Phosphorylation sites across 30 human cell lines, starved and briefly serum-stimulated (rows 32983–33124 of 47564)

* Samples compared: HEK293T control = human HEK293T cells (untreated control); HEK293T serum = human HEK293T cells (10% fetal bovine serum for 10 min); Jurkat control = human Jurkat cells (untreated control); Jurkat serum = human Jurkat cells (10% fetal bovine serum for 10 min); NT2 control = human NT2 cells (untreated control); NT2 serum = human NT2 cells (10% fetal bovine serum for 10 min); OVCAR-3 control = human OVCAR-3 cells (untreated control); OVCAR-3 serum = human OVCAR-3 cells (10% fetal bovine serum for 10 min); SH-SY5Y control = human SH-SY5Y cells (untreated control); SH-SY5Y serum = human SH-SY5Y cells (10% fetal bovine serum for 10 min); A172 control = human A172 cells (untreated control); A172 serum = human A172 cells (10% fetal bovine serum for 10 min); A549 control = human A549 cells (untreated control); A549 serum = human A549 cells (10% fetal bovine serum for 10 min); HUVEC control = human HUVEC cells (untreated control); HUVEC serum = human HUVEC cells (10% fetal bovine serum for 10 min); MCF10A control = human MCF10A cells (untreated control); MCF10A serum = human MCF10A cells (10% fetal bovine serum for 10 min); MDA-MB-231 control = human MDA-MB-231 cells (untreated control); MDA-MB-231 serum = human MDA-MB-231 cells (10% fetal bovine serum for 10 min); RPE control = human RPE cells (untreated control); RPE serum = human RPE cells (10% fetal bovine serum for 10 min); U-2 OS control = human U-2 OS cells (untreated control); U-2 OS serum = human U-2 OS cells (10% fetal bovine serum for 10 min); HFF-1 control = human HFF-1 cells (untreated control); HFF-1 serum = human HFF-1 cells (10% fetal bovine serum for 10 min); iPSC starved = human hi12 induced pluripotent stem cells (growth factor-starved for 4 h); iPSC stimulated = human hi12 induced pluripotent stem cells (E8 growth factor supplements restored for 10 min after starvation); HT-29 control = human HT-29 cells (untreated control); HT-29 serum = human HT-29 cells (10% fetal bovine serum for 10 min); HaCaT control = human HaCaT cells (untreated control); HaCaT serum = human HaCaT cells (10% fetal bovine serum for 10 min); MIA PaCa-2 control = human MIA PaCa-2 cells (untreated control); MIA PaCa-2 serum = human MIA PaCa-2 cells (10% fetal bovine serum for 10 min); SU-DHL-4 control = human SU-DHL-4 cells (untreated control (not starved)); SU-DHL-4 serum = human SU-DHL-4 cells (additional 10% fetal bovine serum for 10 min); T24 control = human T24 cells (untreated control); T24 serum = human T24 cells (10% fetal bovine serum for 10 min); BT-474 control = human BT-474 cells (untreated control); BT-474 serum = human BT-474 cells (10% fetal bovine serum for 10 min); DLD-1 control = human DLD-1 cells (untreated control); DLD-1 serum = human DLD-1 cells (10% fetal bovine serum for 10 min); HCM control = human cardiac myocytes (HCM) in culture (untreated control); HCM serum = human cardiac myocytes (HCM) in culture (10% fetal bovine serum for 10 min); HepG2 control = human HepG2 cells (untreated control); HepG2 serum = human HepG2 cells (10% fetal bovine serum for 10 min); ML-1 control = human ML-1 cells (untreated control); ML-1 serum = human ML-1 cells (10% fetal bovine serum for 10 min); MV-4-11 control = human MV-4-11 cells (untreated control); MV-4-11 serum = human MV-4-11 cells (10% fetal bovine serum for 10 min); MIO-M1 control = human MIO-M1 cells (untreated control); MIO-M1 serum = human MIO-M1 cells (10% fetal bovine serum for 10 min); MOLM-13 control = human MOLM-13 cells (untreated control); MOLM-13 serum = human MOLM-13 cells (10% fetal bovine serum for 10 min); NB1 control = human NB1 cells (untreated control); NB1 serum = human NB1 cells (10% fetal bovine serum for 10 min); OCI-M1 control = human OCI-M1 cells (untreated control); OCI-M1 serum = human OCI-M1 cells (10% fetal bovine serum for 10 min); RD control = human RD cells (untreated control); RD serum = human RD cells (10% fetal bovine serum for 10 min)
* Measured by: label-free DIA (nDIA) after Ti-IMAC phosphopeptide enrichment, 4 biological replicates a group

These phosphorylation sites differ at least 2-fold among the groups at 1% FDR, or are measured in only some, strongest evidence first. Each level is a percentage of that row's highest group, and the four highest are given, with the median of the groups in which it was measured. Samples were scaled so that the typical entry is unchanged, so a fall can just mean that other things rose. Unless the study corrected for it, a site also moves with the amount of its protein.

* EEF1A1 Y254 [P68104]; HT-29 serum (100), HT-29 control (94), SU-DHL-4 control (73), OVCAR-3 serum (61), median of 14 (42)
* FAM83G T509 [A6ND36]; A172 control (100), MDA-MB-231 serum (97), A172 serum (95), MDA-MB-231 control (75), median of 22 (30)
* ARID4A S803 [P29374]; SU-DHL-4 control (100), SU-DHL-4 serum (82), MOLM-13 control (37), MOLM-13 serum (33), median of 10 (11)
* TNS1 S1261 [Q9HBL0]; U-2 OS serum (100), U-2 OS control (91), MDA-MB-231 control (59), MDA-MB-231 serum (3)
* ARHGAP18 T139 [Q8N392]; HFF-1 serum (100), HepG2 serum (70), MDA-MB-231 serum (69), T24 serum (62), median of 28 (25)
* JUNB S259 [P17275]; MCF10A serum (100), MOLM-13 serum (78), MOLM-13 control (78), U-2 OS serum (72), median of 44 (25)
* SMC1A S1015 [Q14683]; HT-29 control (100), HT-29 serum (62), HEK293T control (4), HEK293T serum (1)
* PTDSS1 S417 [P48651]; MOLM-13 serum (100), MV-4-11 serum (94), Jurkat serum (89), MOLM-13 control (85), median of 24 (16)
* RPS6KA6 S318 [Q9UK32]; T24 control (100), T24 serum (79), Jurkat control (74), Jurkat serum (47), median of 6 (47)
* NUFIP2 S592 [Q7Z417]; MCF10A serum (100), MCF10A control (28), OVCAR-3 serum (12), OVCAR-3 control (7), median of 6 (7)
* ARHGEF28 S720 [Q8N1W1]; HFF-1 control (100), T24 control (90), A549 control (66), HCM control (57), median of 16 (35)
* MYO18A S1970 [Q92614]; A172 control (100), A172 serum (88), A549 control (40), RPE control (36), median of 14 (20)
* RNF169 S542 [Q8NCN4]; OCI-M1 control (100), OCI-M1 serum (96), SU-DHL-4 serum (56), SU-DHL-4 control (41), median of 10 (31)
* NES S1450 [P48681]; iPSC stimulated (100), iPSC starved (<1)
* RC3H2 S716 [Q9HBD1]; HUVEC serum (100), MIO-M1 serum (62), HUVEC control (42), ML-1 serum (15), median of 10 (4)
* ARHGAP25 S507 [P42331]; Jurkat serum (100), Jurkat control (90), MV-4-11 serum (69), MOLM-13 control (58), median of 8 (58)
* PNRC1 S291 [Q12796]; MOLM-13 serum (100), MOLM-13 control (78), MCF10A serum (57), HEK293T serum (51), median of 22 (12)
* MAP3K21 S895 [Q5TCX8]; MCF10A control (100), MCF10A serum (92), A549 serum (53), A549 control (49), median of 12 (32)
* REV3L S2056 [O60673]; OVCAR-3 control (100), SU-DHL-4 control (58), BT-474 control (58), OVCAR-3 serum (54), median of 22 (23)
* ZDHHC2 S341 [Q9UIJ5]; HUVEC serum (100), MOLM-13 control (64), MOLM-13 serum (59), RD serum (45), median of 10 (25)
* LARP1B T362 [Q659C4]; NT2 control (100), NT2 serum (1)
* KIAA1549 S1624 [Q9HCM3]; SH-SY5Y serum (100), NB1 control (90), SH-SY5Y control (82), NB1 serum (79), median of 6 (79)
* CAMSAP2 S1008 [Q08AD1]; NB1 serum (100), NB1 control (92), OVCAR-3 control (58), RD serum (47), median of 14 (25)
* ROCK2 Y722 [O75116]; SU-DHL-4 serum (100), SU-DHL-4 control (97), Jurkat control (12), Jurkat serum (1)
* ARHGAP31 S974 [Q2M1Z3]; HUVEC serum (100), U-2 OS serum (94), HUVEC control (56), U-2 OS control (55), median of 10 (30)
* EDC4 S676 [Q6P2E9]; HaCaT control (100), NB1 control (83), A172 control (56), U-2 OS serum (52), median of 30 (18)
* VRK2 S447 [Q86Y07]; U-2 OS control (100), U-2 OS serum (85), A549 control (66), HaCaT control (53), median of 12 (17)
* REEP5 S188 [Q00765]; BT-474 control (100), HEK293T control (91), MCF10A control (89), HEK293T serum (83), median of 26 (39)
* MAGED2 S162 [Q9UNF1]; U-2 OS serum (100), RD serum (77), U-2 OS control (75), RD control (58), median of 6 (58)
* DNAJC2 Y90 [Q99543]; MV-4-11 serum (100), SU-DHL-4 control (92), MOLM-13 serum (82), SU-DHL-4 serum (82), median of 8 (80)
* BCAR1 T385 [P56945]; T24 control (100), T24 serum (1)
* ARHGAP33 S639 [O14559]; iPSC starved (100), SH-SY5Y serum (41), SH-SY5Y control (38), HEK293T control (24), median of 16 (14)
* ARHGAP23 S1412 [Q9P227]; HaCaT serum (100), RPE serum (40), HUVEC serum (37), HaCaT control (23), median of 10 (7)
* WTAP S14 [Q15007]; HepG2 serum (100), OCI-M1 control (87), OCI-M1 serum (85), DLD-1 serum (79), median of 28 (24)
* NSD3 S498 [Q9BZ95]; MV-4-11 serum (100), MV-4-11 control (90), ML-1 serum (17), ML-1 control (8), median of 6 (8)
* FAM169A S365 [Q9Y6X4]; HepG2 control (100), HepG2 serum (95), T24 control (22), T24 serum (12), median of 12 (7)
* FAM120A S933 [Q9NZB2]; HCM serum (100), MIO-M1 serum (76), HCM control (69), ML-1 serum (59), median of 32 (26)
* UBA6 S743 [A0AVT1]; SU-DHL-4 control (100), SU-DHL-4 serum (45), MOLM-13 control (4), MOLM-13 serum (2)
* RAD54B S4 [Q9Y620]; HEK293T control (100), HEK293T serum (78), SH-SY5Y control (57), BT-474 serum (46), median of 14 (18)
* LMO7 S926 [Q8WWI1]; HT-29 control (100), T24 control (31), T24 serum (<1), HT-29 serum (<1)
* RPL8 S130 [P62917]; MOLM-13 serum (100), MOLM-13 control (79), OVCAR-3 serum (36), SU-DHL-4 control (19), median of 20 (9)
* TUBGCP6 S1237 [Q96RT7]; BT-474 serum (100), BT-474 control (87), HEK293T control (47), HEK293T serum (29), median of 8 (23)
* FARP2 Y436 [O94887]; RD serum (100), RD control (58), DLD-1 control (37), BT-474 serum (36), median of 14 (26)
* GSTP1 T62 [P09211]; MCF10A control (100), MCF10A serum (99), HFF-1 control (24), ML-1 control (23), median of 16 (16)
* CNTROB S790 [Q8N137]; HepG2 control (100), A172 control (91), SH-SY5Y control (89), A172 serum (88), median of 56 (42)
* PDCD4 S68 [Q53EL6]; HEK293T control (100), OVCAR-3 control (75), HaCaT control (63), HEK293T serum (54), median of 10 (22)
* WNK2 S1798 [Q9Y3S1]; NT2 serum (100), iPSC stimulated (81), HepG2 serum (74), iPSC starved (74), median of 22 (46)
* PHC3 Y297 [Q8NDX5]; Jurkat control (100), MDA-MB-231 control (59), RD serum (54), MDA-MB-231 serum (53), median of 20 (13)
* PRKCA T495 [P17252]; SH-SY5Y serum (100), SH-SY5Y control (94), HCM control (59), ML-1 control (38), median of 8 (35)
* EBNA1BP2 S83 [Q99848]; HepG2 control (100), MOLM-13 control (88), MOLM-13 serum (65), HepG2 serum (58), median of 10 (37)
* PLEC S4658 [Q15149]; A549 control (100), DLD-1 control (67), DLD-1 serum (34), A549 serum (26), median of 10 (15)
* ZNF354A S169 [O60765]; HEK293T control (100), HEK293T serum (82), Jurkat serum (39), BT-474 serum (31), median of 16 (23)
* KIF5C T396 [O60282]; NB1 control (100), NB1 serum (69), SH-SY5Y serum (3), SH-SY5Y control (2)
* RING1 S212 [Q06587]; MV-4-11 control (100), BT-474 control (83), MV-4-11 serum (79), Jurkat serum (77), median of 10 (33)
* RGL1 S629 [Q9NZL6]; HCM control (100), HCM serum (<1)
* KIF23 S814 [Q02241]; OVCAR-3 serum (100), OVCAR-3 control (74), NT2 control (69), HEK293T control (66), median of 16 (10)
* CHFR S214 [Q96EP1]; HaCaT control (100), NT2 control (58), HaCaT serum (53), SH-SY5Y control (32), median of 14 (9)
* CELSR3 S3181 [Q9NYQ7]; HT-29 control (100), SH-SY5Y control (92), A172 control (69), HT-29 serum (46), median of 12 (11)
* SIPA1L1 T1583 [O43166]; OVCAR-3 serum (100), DLD-1 serum (67), OVCAR-3 control (64), DLD-1 control (37), median of 16 (17)
* UBAP2L S859 [Q14157]; Jurkat control (100), ML-1 serum (63), ML-1 control (1), Jurkat serum (<1)
* SRSF6 S81 [Q13247]; T24 serum (100), HEK293T control (76), OVCAR-3 control (58), SU-DHL-4 serum (53), median of 18 (32)
* C16orf54 T116 [Q6UWD8]; MOLM-13 serum (100), MOLM-13 control (95), SU-DHL-4 serum (80), MV-4-11 control (75), median of 10 (59)
* RBM15 S294 [Q96T37]; MCF10A control (100), HEK293T control (98), HEK293T serum (97), HT-29 control (93), median of 60 (59)
* PARP1 S185 [P09874]; iPSC stimulated (100), RD control (94), HEK293T control (91), HEK293T serum (89), median of 22 (37)
* RCSD1 S17 [Q6JBY9]; MV-4-11 control (100), Jurkat control (99), MV-4-11 serum (98), Jurkat serum (88), median of 10 (72)
* SYNRG S473 [Q9UMZ2]; Jurkat control (100), Jurkat serum (92), BT-474 serum (45), iPSC stimulated (44), median of 16 (26)
* RNF138 S127 [Q8WVD3]; MV-4-11 control (100), Jurkat control (38), MV-4-11 serum (37), Jurkat serum (36), median of 12 (19)
* DCLK1 S151 [O15075]; HCM control (100), HCM serum (29), SH-SY5Y control (3), SH-SY5Y serum (2)
* REV3L T1041 [O60673]; OVCAR-3 control (100), NB1 control (82), BT-474 control (58), BT-474 serum (53), median of 24 (23)
* CEP135 S688 [Q66GS9]; SU-DHL-4 control (100), SU-DHL-4 serum (80), U-2 OS serum (33), HEK293T serum (22), median of 8 (20)
* CDCA7L T246 [Q96GN5]; iPSC starved (100), iPSC stimulated (88), DLD-1 serum (11), DLD-1 control (9), median of 8 (9)
* DOCK4 S1897 [Q8N1I0]; NB1 serum (100), HFF-1 control (85), RPE serum (74), RPE control (63), median of 14 (24)
* CAPN1 S622 [P07384]; HFF-1 control (100), HT-29 control (42), BT-474 serum (31), BT-474 control (22), median of 10 (9)
* ZC3HAV1 T380 [Q7Z2W4]; RD serum (100), RD control (95), MIO-M1 control (86), HCM control (63), median of 8 (45)
* MYOF S1418 [Q9NZM1]; HCM serum (100), HCM control (96), HUVEC control (42), HFF-1 serum (32), median of 14 (7)
* EPN1 S417 [Q9Y6I3]; U-2 OS serum (100), U-2 OS control (<1)
* RACK1 S161 [P63244]; SU-DHL-4 control (100), HT-29 serum (97), DLD-1 control (95), HepG2 control (71), median of 22 (21)
* TUBA1B Y262 [P68363]; MOLM-13 control (100), MOLM-13 serum (37), MV-4-11 serum (12), MV-4-11 control (10), median of 6 (10)
* ARHGEF26 S323 [Q96DR7]; NB1 serum (100), MIA PaCa-2 control (77), ML-1 serum (71), NB1 control (68), median of 20 (33)
* SNX1 S280 [Q13596]; HCM serum (100), HCM control (82), HFF-1 serum (63), MV-4-11 control (58), median of 22 (17)
* DPYD S392 [Q12882]; MCF10A serum (100), MV-4-11 control (81), MCF10A control (77), MV-4-11 serum (75), median of 12 (28)
* POLR2A S1878 [P24928]; NT2 control (100), HepG2 serum (98), SU-DHL-4 control (97), HT-29 serum (93), median of 60 (62)
* MYBBP1A S1293 [Q9BQG0]; OVCAR-3 control (100), HEK293T control (95), iPSC starved (84), iPSC stimulated (78), median of 32 (30)
* CREB3L1 S94 [Q96BA8]; RPE serum (100), RPE control (1)
* NUP98 S1034 [P52948]; DLD-1 serum (100), U-2 OS serum (58), OCI-M1 serum (32), DLD-1 control (31), median of 14 (18)
* NBR1 T841 [Q14596]; DLD-1 serum (100), DLD-1 control (81), BT-474 serum (70), BT-474 control (64), median of 22 (21)
* SCAP S1041 [Q12770]; U-2 OS serum (100), MCF10A serum (100), NB1 control (87), NB1 serum (59), median of 10 (45)
* TAGAP S59 [Q8N103]; SU-DHL-4 serum (100), SU-DHL-4 control (89), MV-4-11 serum (15), MOLM-13 serum (10), median of 8 (7)
* CRACDL S95 [Q6NV74]; BT-474 serum (100), BT-474 control (98), OVCAR-3 control (94), OVCAR-3 serum (87), median of 12 (38)
* MAP7D1 T371 [Q3KQU3]; MIO-M1 control (100), HCM control (78), RD control (68), HCM serum (66), median of 16 (48)
* GOLPH3 S35 [Q9H4A6]; HaCaT control (100), HaCaT serum (72), T24 serum (37), HT-29 serum (29), median of 20 (16)
* TNK2 Y860 [Q07912]; SU-DHL-4 serum (100), SU-DHL-4 control (66), HepG2 serum (3), HepG2 control (<1)
* R3HDM1 S262 [Q15032]; HaCaT serum (100), MOLM-13 control (78), MOLM-13 serum (60), HEK293T serum (59), median of 8 (47)
* CENPI T518 [Q92674]; OCI-M1 control (100), A549 control (28), OCI-M1 serum (2), A549 serum (<1)
* LEMD3 S447 [Q9Y2U8]; OVCAR-3 serum (100), OVCAR-3 control (51), T24 serum (22), OCI-M1 control (14), median of 14 (9)
* GLIS3 S182 [Q8NEA6]; HCM control (100), OVCAR-3 control (73), OVCAR-3 serum (38), HCM serum (2)
* C2CD2L T672 [O14523]; HUVEC serum (100), HUVEC control (66), MDA-MB-231 control (45), HepG2 control (26), median of 10 (13)
* PPHLN1 S133 [Q8NEY8]; SU-DHL-4 control (100), MIA PaCa-2 serum (85), SU-DHL-4 serum (84), NT2 control (81), median of 60 (59)
* MTSS1 S647 [O43312]; OCI-M1 serum (100), HCM serum (95), OCI-M1 control (71), MCF10A serum (45), median of 10 (35)
* CLTC S1524 [Q00610]; MV-4-11 serum (100), MV-4-11 control (64), SU-DHL-4 serum (54), SU-DHL-4 control (51), median of 16 (21)
* RGPD4 S1482 [Q7Z3J3]; OVCAR-3 serum (100), HEK293T control (89), iPSC starved (76), OVCAR-3 control (65), median of 12 (38)
* FMN2 S428 [Q9NZ56]; HFF-1 serum (100), HFF-1 control (1)
* CENPE S1151 [Q02224]; DLD-1 control (100), DLD-1 serum (95), BT-474 control (28), BT-474 serum (12), median of 6 (12)
* PNRC1 S289 [Q12796]; iPSC stimulated (100), MOLM-13 control (55), MOLM-13 serum (31), HepG2 serum (23), median of 14 (14)
* SORBS2 S442 [O94875]; OVCAR-3 serum (100), OVCAR-3 control (94), HUVEC control (93), HUVEC serum (86), median of 8 (68)
* SHROOM1 S302 [Q2M3G4]; MCF10A serum (100), HepG2 serum (84), HepG2 control (76), DLD-1 serum (74), median of 14 (22)
* RNF169 S427 [Q8NCN4]; HaCaT control (100), T24 control (68), HaCaT serum (56), SU-DHL-4 control (45), median of 18 (19)
* TSPOAP1 S583 [O95153]; MOLM-13 control (100), MOLM-13 serum (97), Jurkat serum (2), Jurkat control (2)
* TSNAX S33 [Q99598]; HEK293T control (100), HEK293T serum (94), NT2 control (86), MIA PaCa-2 serum (82), median of 60 (56)
* NDUFB6 S29 [O95139]; OVCAR-3 serum (100), OVCAR-3 control (77), DLD-1 control (33), DLD-1 serum (26), median of 16 (13)
* SALL3 S45 [Q9BXA9]; NT2 control (100), HEK293T serum (4), NT2 serum (3), HEK293T control (1)
* EIF4B T420 [P23588]; Jurkat control (100), Jurkat serum (<1)
* SRRT T544 [Q9BXP5]; MIA PaCa-2 serum (100), SU-DHL-4 control (90), MIA PaCa-2 control (84), MCF10A control (83), median of 60 (59)
* NCOA7 S502 [Q8NI08]; NB1 control (100), NB1 serum (81), SU-DHL-4 control (46), Jurkat serum (43), median of 10 (27)
* MYO1G S583 [B0I1T2]; MV-4-11 serum (100), MV-4-11 control (95), MOLM-13 serum (30), MOLM-13 control (28), median of 8 (25)
* BRME1 S77 [Q0VDD7]; Jurkat control (100), OCI-M1 control (58), SH-SY5Y control (45), OVCAR-3 control (41), median of 18 (19)
* HCLS1 S62 [P14317]; MV-4-11 control (100), MV-4-11 serum (64), SU-DHL-4 control (57), MOLM-13 control (50), median of 10 (31)
* AGAP3 S121 [Q96P47]; A172 serum (100), A172 control (85), NT2 serum (82), U-2 OS serum (50), median of 20 (18)
* PSMA6 S5 [P60900]; OVCAR-3 control (100), OVCAR-3 serum (95), MDA-MB-231 serum (50), MDA-MB-231 control (27), median of 8 (23)
* PAPPA S58 [Q13219]; HCM serum (100), HCM control (67), A549 control (42), A549 serum (39), median of 6 (39)
* SUSD3 S201 [Q96L08]; SU-DHL-4 control (100), SU-DHL-4 serum (87), MV-4-11 control (48), MV-4-11 serum (42), median of 6 (42)
* VWA8 Y804 [A3KMH1]; HepG2 control (100), HepG2 serum (78), RD serum (13), RD control (11), median of 6 (11)
* TLN1 S1156 [Q9Y490]; HUVEC control (100), HFF-1 control (83), HUVEC serum (68), HFF-1 serum (63), median of 8 (40)
* RIPOR2 T306 [Q9Y4F9]; A172 serum (100), A172 control (20), ML-1 control (4), MIO-M1 control (4), median of 6 (4)
* ITPRID2 T287 [P28290]; A172 serum (100), A549 serum (87), OCI-M1 serum (77), A549 control (72), median of 26 (35)
* FMNL1 S685 [O95466]; MDA-MB-231 serum (100), MDA-MB-231 control (84), A172 control (26), A172 serum (3)
* PRPF40A S809 [O75400]; SU-DHL-4 serum (100), MV-4-11 control (85), MV-4-11 serum (72), SU-DHL-4 control (39), median of 16 (20)
* HIVEP2 S813 [P31629]; MCF10A control (100), MCF10A serum (62), OCI-M1 control (56), OCI-M1 serum (47), median of 10 (10)
* SEC24C S888 [P53992]; HepG2 serum (100), HepG2 control (1)
* RAP1GAP2 S9 [Q684P5]; MV-4-11 serum (100), MV-4-11 control (88), MOLM-13 control (74), MOLM-13 serum (73), median of 10 (37)
* FAXDC2 S328 [Q96IV6]; HT-29 serum (100), HT-29 control (88), HepG2 serum (46), HepG2 control (41), median of 12 (13)
* FRMD4A S908 [Q9P2Q2]; HCM control (100), RPE serum (99), A172 serum (92), HCM serum (75), median of 12 (56)
* MAGI1 Y624 [Q96QZ7]; iPSC stimulated (100), iPSC starved (91), RPE control (49), HFF-1 control (30), median of 10 (24)
* MYO6 S1142 [Q9UM54]; MCF10A serum (100), MCF10A control (<1)
* ZC3HAV1 Y637 [Q7Z2W4]; HepG2 serum (100), HepG2 control (48), MCF10A control (32), MV-4-11 serum (26), median of 14 (15)
* AHNAK2 S4425 [Q8IVF2]; HaCaT control (100), HaCaT serum (<1)
* TUBA1B S241 [P68363]; MOLM-13 control (100), MOLM-13 serum (92), OCI-M1 control (64), OCI-M1 serum (55), median of 12 (25)
* RRBP1 S997 [Q9P2E9]; HepG2 control (100), HepG2 serum (99), HCM serum (57), MIO-M1 serum (42), median of 12 (21)
* BTAF1 T426 [O14981]; MCF10A control (100), MCF10A serum (45), RPE control (27), RPE serum (16), median of 12 (11)
* NEUROG3 S38 [Q9Y4Z2]; MV-4-11 serum (100), MV-4-11 control (83), HT-29 control (3), HT-29 serum (<1)
* JUNB S117 [P17275]; MCF10A control (100), MCF10A serum (74), DLD-1 control (66), HaCaT serum (63), median of 10 (28)
* BNIP1 S136 [Q12981]; U-2 OS serum (100), U-2 OS control (<1)